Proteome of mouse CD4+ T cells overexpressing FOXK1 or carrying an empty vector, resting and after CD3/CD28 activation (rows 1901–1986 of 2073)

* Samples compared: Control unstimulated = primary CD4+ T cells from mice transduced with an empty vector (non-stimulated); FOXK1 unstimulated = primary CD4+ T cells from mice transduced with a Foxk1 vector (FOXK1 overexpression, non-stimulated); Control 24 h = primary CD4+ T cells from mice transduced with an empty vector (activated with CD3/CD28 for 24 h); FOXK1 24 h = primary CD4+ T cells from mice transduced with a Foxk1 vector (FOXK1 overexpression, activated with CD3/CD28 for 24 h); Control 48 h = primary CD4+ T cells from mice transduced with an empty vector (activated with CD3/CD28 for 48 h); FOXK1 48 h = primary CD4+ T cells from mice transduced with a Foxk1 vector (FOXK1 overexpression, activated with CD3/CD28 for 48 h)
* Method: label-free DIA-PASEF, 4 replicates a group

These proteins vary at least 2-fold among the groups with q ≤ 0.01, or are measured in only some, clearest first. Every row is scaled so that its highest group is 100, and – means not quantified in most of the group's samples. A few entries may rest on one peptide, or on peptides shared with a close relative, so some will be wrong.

* Cstdc4 Cystatin domain containing 4: Control unstimulated = –, FOXK1 unstimulated = –, Control 24 h = –, FOXK1 24 h = –, Control 48 h = 100, FOXK1 48 h = 43
* Ngrn Neugrin: Control unstimulated = 46, FOXK1 unstimulated = 64, Control 24 h = 93, FOXK1 24 h = 88, Control 48 h = 100, FOXK1 48 h = 93
* Crocc Rootletin: Control unstimulated = 89, FOXK1 unstimulated = 100, Control 24 h = 58, FOXK1 24 h = 54, Control 48 h = 56, FOXK1 48 h = 44
* Atp5f1e ATP synthase F(1) complex subunit epsilon, mitochondrial: Control unstimulated = 88, FOXK1 unstimulated = 45, Control 24 h = 94, FOXK1 24 h = 98, Control 48 h = 89, FOXK1 48 h = 100
* Dpy30 Protein dpy-30 homolog: Control unstimulated = 45, FOXK1 unstimulated = 51, Control 24 h = 100, FOXK1 24 h = 73, Control 48 h = 86, FOXK1 48 h = 59
* Dnase2 Deoxyribonuclease-2-alpha: Control unstimulated = 100, FOXK1 unstimulated = 89, Control 24 h = 57, FOXK1 24 h = 39, Control 48 h = 63, FOXK1 48 h = 63
* Pygm Glycogen phosphorylase, muscle form: Control unstimulated = 100, FOXK1 unstimulated = 82, Control 24 h = 80, FOXK1 24 h = 66, Control 48 h = 47, FOXK1 48 h = 41
* Pafah2 Platelet-activating factor acetylhydrolase 2, cytoplasmic: Control unstimulated = 72, FOXK1 unstimulated = 47, Control 24 h = 88, FOXK1 24 h = 91, Control 48 h = 100, FOXK1 48 h = 88
* Prune2 Protein prune homolog 2: Control unstimulated = 38, FOXK1 unstimulated = 46, Control 24 h = –, FOXK1 24 h = –, Control 48 h = –, FOXK1 48 h = 100
* Hbb-bh1 Hemoglobin subunit beta-H1: Control unstimulated = 89, FOXK1 unstimulated = 65, Control 24 h = 100, FOXK1 24 h = 50, Control 48 h = 68, FOXK1 48 h = –
* Tmem161b Transmembrane protein 161B: Control unstimulated = –, FOXK1 unstimulated = 39, Control 24 h = 62, FOXK1 24 h = 54, Control 48 h = 71, FOXK1 48 h = 100
* Pld3 5'-3' exonuclease PLD3: Control unstimulated = 100, FOXK1 unstimulated = 70, Control 24 h = 72, FOXK1 24 h = 46, Control 48 h = 74, FOXK1 48 h = 47
* Ap4s1 AP-4 complex subunit sigma-1: Control unstimulated = 52, FOXK1 unstimulated = 49, Control 24 h = 69, FOXK1 24 h = 88, Control 48 h = 81, FOXK1 48 h = 100
* Fbxo46 F-box only protein 46: Control unstimulated = 42, FOXK1 unstimulated = 43, Control 24 h = 52, FOXK1 24 h = 70, Control 48 h = 54, FOXK1 48 h = 100
* Trim12a Tripartite motif-containing 12A: Control unstimulated = 100, FOXK1 unstimulated = 49, Control 24 h = 42, FOXK1 24 h = –, Control 48 h = –, FOXK1 48 h = –
* Mcm9 DNA helicase MCM9: Control unstimulated = 79, FOXK1 unstimulated = 100, Control 24 h = 62, FOXK1 24 h = 65, Control 48 h = 52, FOXK1 48 h = 50
* Atxn7 Ataxin-7: Control unstimulated = 50, FOXK1 unstimulated = 42, Control 24 h = 62, FOXK1 24 h = 84, Control 48 h = 62, FOXK1 48 h = 100
* Sccpdh Saccharopine dehydrogenase-like oxidoreductase: Control unstimulated = 43, FOXK1 unstimulated = 49, Control 24 h = 65, FOXK1 24 h = 48, Control 48 h = 100, FOXK1 48 h = 72
* Ttr Transthyretin: Control unstimulated = 100, FOXK1 unstimulated = 66, Control 24 h = 97, FOXK1 24 h = 64, Control 48 h = 77, FOXK1 48 h = 41
* Hbegf Proheparin-binding EGF-like growth factor: Control unstimulated = –, FOXK1 unstimulated = –, Control 24 h = –, FOXK1 24 h = 50, Control 48 h = 39, FOXK1 48 h = 100
* Piga Phosphatidylinositol N-acetylglucosaminyltransferase subunit A: Control unstimulated = 41, FOXK1 unstimulated = 44, Control 24 h = 46, FOXK1 24 h = 58, Control 48 h = 70, FOXK1 48 h = 100
* Lyrm1 LYR motif-containing protein 1: Control unstimulated = –, FOXK1 unstimulated = 49, Control 24 h = 57, FOXK1 24 h = 62, Control 48 h = 100, FOXK1 48 h = 96
* Itih5 Inter-alpha-trypsin inhibitor heavy chain H5: Control unstimulated = 100, FOXK1 unstimulated = 100, Control 24 h = 39, FOXK1 24 h = 71, Control 48 h = 48, FOXK1 48 h = 50
* Pigm GPI alpha-1,4-mannosyltransferase I, catalytic subunit: Control unstimulated = –, FOXK1 unstimulated = 46, Control 24 h = 82, FOXK1 24 h = 76, Control 48 h = 89, FOXK1 48 h = 100
* Blzf1 Golgin-45: Control unstimulated = 63, FOXK1 unstimulated = 44, Control 24 h = 78, FOXK1 24 h = 86, Control 48 h = 85, FOXK1 48 h = 100
* Snapc5 snRNA-activating protein complex subunit 5: Control unstimulated = 41, FOXK1 unstimulated = 53, Control 24 h = 66, FOXK1 24 h = 100, Control 48 h = 77, FOXK1 48 h = 83
* Hbb-bs Beta-globin: Control unstimulated = 88, FOXK1 unstimulated = 59, Control 24 h = 100, FOXK1 24 h = 57, Control 48 h = 68, FOXK1 48 h = 45
* Srsf2 Serine/arginine-rich splicing factor 2: Control unstimulated = 100, FOXK1 unstimulated = 81, Control 24 h = 70, FOXK1 24 h = 73, Control 48 h = 56, FOXK1 48 h = 42
* Gga2 ADP-ribosylation factor-binding protein GGA2: Control unstimulated = 51, FOXK1 unstimulated = 45, Control 24 h = 85, FOXK1 24 h = 68, Control 48 h = 100, FOXK1 48 h = 72
* Psmb7 Proteasome subunit beta type-7: Control unstimulated = 100, FOXK1 unstimulated = 77, Control 24 h = 70, FOXK1 24 h = 66, Control 48 h = 48, FOXK1 48 h = 58
* Svbp Small vasohibin-binding protein: Control unstimulated = 100, FOXK1 unstimulated = 100, Control 24 h = 57, FOXK1 24 h = 58, Control 48 h = 51, FOXK1 48 h = 43
* Tank TRAF family member-associated NF-kappa-B activator: Control unstimulated = 49, FOXK1 unstimulated = 56, Control 24 h = 67, FOXK1 24 h = 76, Control 48 h = 68, FOXK1 48 h = 100
* Klhdc2 Kelch domain-containing protein 2: Control unstimulated = 43, FOXK1 unstimulated = 43, Control 24 h = 97, FOXK1 24 h = 71, Control 48 h = 100, FOXK1 48 h = 98
* Map1lc3b Microtubule-associated protein 1 light chain 3 beta: Control unstimulated = 48, FOXK1 unstimulated = 60, Control 24 h = 91, FOXK1 24 h = 100, Control 48 h = 86, FOXK1 48 h = 38
* Zcchc2 Zinc finger CCHC domain-containing protein 2: Control unstimulated = 51, FOXK1 unstimulated = 45, Control 24 h = 69, FOXK1 24 h = 82, Control 48 h = 74, FOXK1 48 h = 100
* Camlg Guided entry of tail-anchored proteins factor CAMLG: Control unstimulated = 54, FOXK1 unstimulated = 43, Control 24 h = 64, FOXK1 24 h = 81, Control 48 h = 100, FOXK1 48 h = 92
* Sall2 Spalt like transcription factor 2: Control unstimulated = 62, FOXK1 unstimulated = 77, Control 24 h = 63, FOXK1 24 h = 86, Control 48 h = 47, FOXK1 48 h = 100
* Gnpda2 Glucosamine-6-phosphate deaminase 2: Control unstimulated = 100, FOXK1 unstimulated = 86, Control 24 h = 69, FOXK1 24 h = 64, Control 48 h = 65, FOXK1 48 h = 46
* Neil1 Endonuclease 8-like 1: Control unstimulated = 86, FOXK1 unstimulated = 100, Control 24 h = 53, FOXK1 24 h = 52, Control 48 h = 48, FOXK1 48 h = 56
* Rabac1 Prenylated Rab acceptor protein 1: Control unstimulated = 56, FOXK1 unstimulated = 47, Control 24 h = 72, FOXK1 24 h = 70, Control 48 h = 100, FOXK1 48 h = 78
* Bet1l BET1-like protein: Control unstimulated = 65, FOXK1 unstimulated = 62, Control 24 h = 100, FOXK1 24 h = 74, Control 48 h = 82, FOXK1 48 h = 41
* Slc12a5 Solute carrier family 12 member 5: Control unstimulated = 100, FOXK1 unstimulated = 99, Control 24 h = 60, FOXK1 24 h = 65, Control 48 h = 39, FOXK1 48 h = 55
* Rsrp1 Arginine/serine-rich protein 1: Control unstimulated = 66, FOXK1 unstimulated = 42, Control 24 h = 71, FOXK1 24 h = 82, Control 48 h = 100, FOXK1 48 h = 73
* Atraid All-trans retinoic acid-induced differentiation factor: Control unstimulated = 46, FOXK1 unstimulated = 62, Control 24 h = 58, FOXK1 24 h = 90, Control 48 h = 87, FOXK1 48 h = 100
* Cox4i1 Cytochrome c oxidase subunit 4 isoform 1, mitochondrial: Control unstimulated = 72, FOXK1 unstimulated = 63, Control 24 h = 100, FOXK1 24 h = 71, Control 48 h = 86, FOXK1 48 h = 44
* Mlx Max-like protein X: Control unstimulated = 48, FOXK1 unstimulated = 61, Control 24 h = 81, FOXK1 24 h = 93, Control 48 h = 76, FOXK1 48 h = 100
* Rhbdd1 Rhomboid-related protein 4: Control unstimulated = 100, FOXK1 unstimulated = 80, Control 24 h = 91, FOXK1 24 h = 57, Control 48 h = 67, FOXK1 48 h = 47
* Lmbrd2 G-protein coupled receptor-associated protein LMBRD2: Control unstimulated = 74, FOXK1 unstimulated = 46, Control 24 h = 55, FOXK1 24 h = 74, Control 48 h = 56, FOXK1 48 h = 100
* Znf263 Zinc finger protein 263: Control unstimulated = 49, FOXK1 unstimulated = 61, Control 24 h = 69, FOXK1 24 h = 89, Control 48 h = 91, FOXK1 48 h = 100
* Pim2 Serine/threonine-protein kinase pim-2: Control unstimulated = –, FOXK1 unstimulated = –, Control 24 h = 100, FOXK1 24 h = 76, Control 48 h = 41, FOXK1 48 h = 51
* Znf410 Zinc finger protein 410: Control unstimulated = 99, FOXK1 unstimulated = 84, Control 24 h = 86, FOXK1 24 h = 100, Control 48 h = 38, FOXK1 48 h = 77
* BC004004 cDNA sequence BC004004: Control unstimulated = –, FOXK1 unstimulated = 45, Control 24 h = 74, FOXK1 24 h = 86, Control 48 h = 100, FOXK1 48 h = 76
* Pradc1 Protease-associated domain-containing protein 1: Control unstimulated = 37, FOXK1 unstimulated = 34, Control 24 h = 46, FOXK1 24 h = 75, Control 48 h = 52, FOXK1 48 h = 100
* Neurl4 Neuralized-like protein 4: Control unstimulated = –, FOXK1 unstimulated = 42, Control 24 h = 63, FOXK1 24 h = 84, Control 48 h = 68, FOXK1 48 h = 100
* Polg2 DNA polymerase subunit gamma-2: Control unstimulated = 44, FOXK1 unstimulated = 61, Control 24 h = 90, FOXK1 24 h = 75, Control 48 h = 97, FOXK1 48 h = 100
* Sh3rf1 E3 ubiquitin-protein ligase SH3RF1: Control unstimulated = 43, FOXK1 unstimulated = 54, Control 24 h = 64, FOXK1 24 h = 86, Control 48 h = 70, FOXK1 48 h = 100
* Lpin2 phosphatidate phosphatase: Control unstimulated = 53, FOXK1 unstimulated = 86, Control 24 h = 39, FOXK1 24 h = 85, Control 48 h = 86, FOXK1 48 h = 100
* Tmed1 Transmembrane emp24 domain-containing protein 1: Control unstimulated = 56, FOXK1 unstimulated = 50, Control 24 h = 75, FOXK1 24 h = 60, Control 48 h = 100, FOXK1 48 h = 75
* Rab20 Ras-related protein Rab-20: Control unstimulated = –, FOXK1 unstimulated = –, Control 24 h = –, FOXK1 24 h = 44, Control 48 h = 66, FOXK1 48 h = 100
* Pfdn2 Prefoldin subunit 2: Control unstimulated = 94, FOXK1 unstimulated = 96, Control 24 h = 100, FOXK1 24 h = 80, Control 48 h = 70, FOXK1 48 h = 49
* Cebpb CCAAT/enhancer-binding protein beta: Control unstimulated = 51, FOXK1 unstimulated = 48, Control 24 h = 64, FOXK1 24 h = 58, Control 48 h = 100, FOXK1 48 h = 64
* Man2a2 Alpha-mannosidase 2x: Control unstimulated = 67, FOXK1 unstimulated = 43, Control 24 h = 84, FOXK1 24 h = 56, Control 48 h = 100, FOXK1 48 h = 45
* Znf48 Zinc finger protein 48: Control unstimulated = 50, FOXK1 unstimulated = 57, Control 24 h = 57, FOXK1 24 h = 66, Control 48 h = 67, FOXK1 48 h = 100
* Treml2 Trem-like transcript 2 protein: Control unstimulated = 100, FOXK1 unstimulated = 84, Control 24 h = 47, FOXK1 24 h = 46, Control 48 h = 57, FOXK1 48 h = 58
* Tmem131l Transmembrane protein 131-like: Control unstimulated = 42, FOXK1 unstimulated = 56, Control 24 h = 100, FOXK1 24 h = 72, Control 48 h = 90, FOXK1 48 h = 63
* Chst14 Carbohydrate sulfotransferase 14: Control unstimulated = 45, FOXK1 unstimulated = 52, Control 24 h = 55, FOXK1 24 h = 64, Control 48 h = 100, FOXK1 48 h = 96
* Rpl3l Large ribosomal subunit protein uL3-like: Control unstimulated = 100, FOXK1 unstimulated = 87, Control 24 h = 91, FOXK1 24 h = 70, Control 48 h = 67, FOXK1 48 h = 41
* Akr1b7 Aldo-keto reductase family 1 member B7: Control unstimulated = 58, FOXK1 unstimulated = 83, Control 24 h = 48, FOXK1 24 h = 60, Control 48 h = 70, FOXK1 48 h = 100
* Zfp597 Zinc finger protein 597: Control unstimulated = 67, FOXK1 unstimulated = 48, Control 24 h = 77, FOXK1 24 h = 66, Control 48 h = 92, FOXK1 48 h = 100
* Slc25a26 Mitochondrial S-adenosylmethionine carrier protein: Control unstimulated = –, FOXK1 unstimulated = 48, Control 24 h = 63, FOXK1 24 h = 96, Control 48 h = 87, FOXK1 48 h = 100
* S100a4 Protein S100-A4: Control unstimulated = 64, FOXK1 unstimulated = 73, Control 24 h = 63, FOXK1 24 h = 49, Control 48 h = 100, FOXK1 48 h = 66
* Haao 3-hydroxyanthranilate 3,4-dioxygenase: Control unstimulated = 100, FOXK1 unstimulated = 86, Control 24 h = 66, FOXK1 24 h = 48, Control 48 h = 56, FOXK1 48 h = –
* Leprot Leptin receptor gene-related protein: Control unstimulated = 49, FOXK1 unstimulated = 68, Control 24 h = 78, FOXK1 24 h = 75, Control 48 h = 99, FOXK1 48 h = 100
* Trappc14 Trafficking protein particle complex subunit 14: Control unstimulated = 47, FOXK1 unstimulated = 53, Control 24 h = 64, FOXK1 24 h = 76, Control 48 h = 74, FOXK1 48 h = 100
* Eng Endoglin: Control unstimulated = –, FOXK1 unstimulated = 42, Control 24 h = 54, FOXK1 24 h = 58, Control 48 h = 100, FOXK1 48 h = 64
* Rce1 CAAX prenyl protease 2: Control unstimulated = 66, FOXK1 unstimulated = 54, Control 24 h = 100, FOXK1 24 h = 72, Control 48 h = 69, FOXK1 48 h = 49
* Ly6e Lymphocyte antigen 6E: Control unstimulated = 48, FOXK1 unstimulated = 92, Control 24 h = 47, FOXK1 24 h = 58, Control 48 h = 100, FOXK1 48 h = 72
* Bcl2l1 Bcl-2-like protein 1: Control unstimulated = 52, FOXK1 unstimulated = 42, Control 24 h = 100, FOXK1 24 h = 83, Control 48 h = 62, FOXK1 48 h = 39
* Ap1ar AP1AR: Control unstimulated = –, FOXK1 unstimulated = 50, Control 24 h = 50, FOXK1 24 h = 71, Control 48 h = 71, FOXK1 48 h = 100
* Ing2 Inhibitor of growth protein 2: Control unstimulated = 100, FOXK1 unstimulated = 85, Control 24 h = 67, FOXK1 24 h = 46, Control 48 h = 56, FOXK1 48 h = –
* Cd274 Programmed cell death 1 ligand 1: Control unstimulated = 39, FOXK1 unstimulated = –, Control 24 h = 82, FOXK1 24 h = 84, Control 48 h = 100, FOXK1 48 h = 91
* Plcb2 1-phosphatidylinositol 4,5-bisphosphate phosphodiesterase beta-2: Control unstimulated = 100, FOXK1 unstimulated = 92, Control 24 h = 57, FOXK1 24 h = 44, Control 48 h = 55, FOXK1 48 h = 53
* Irf7 Interferon regulatory factor 7: Control unstimulated = 100, FOXK1 unstimulated = 71, Control 24 h = 37, FOXK1 24 h = –, Control 48 h = –, FOXK1 48 h = –
* Fcho2 F-BAR domain only protein 2: Control unstimulated = 51, FOXK1 unstimulated = 39, Control 24 h = 57, FOXK1 24 h = 71, Control 48 h = 100, FOXK1 48 h = 73
* H2-Q4 Histocompatibility 2, Q region locus 4: Control unstimulated = 67, FOXK1 unstimulated = 55, Control 24 h = 100, FOXK1 24 h = 71, Control 48 h = 68, FOXK1 48 h = 43
* Naa80 N-alpha-acetyltransferase 80: Control unstimulated = 100, FOXK1 unstimulated = 78, Control 24 h = 65, FOXK1 24 h = 49, Control 48 h = 56, FOXK1 48 h = 42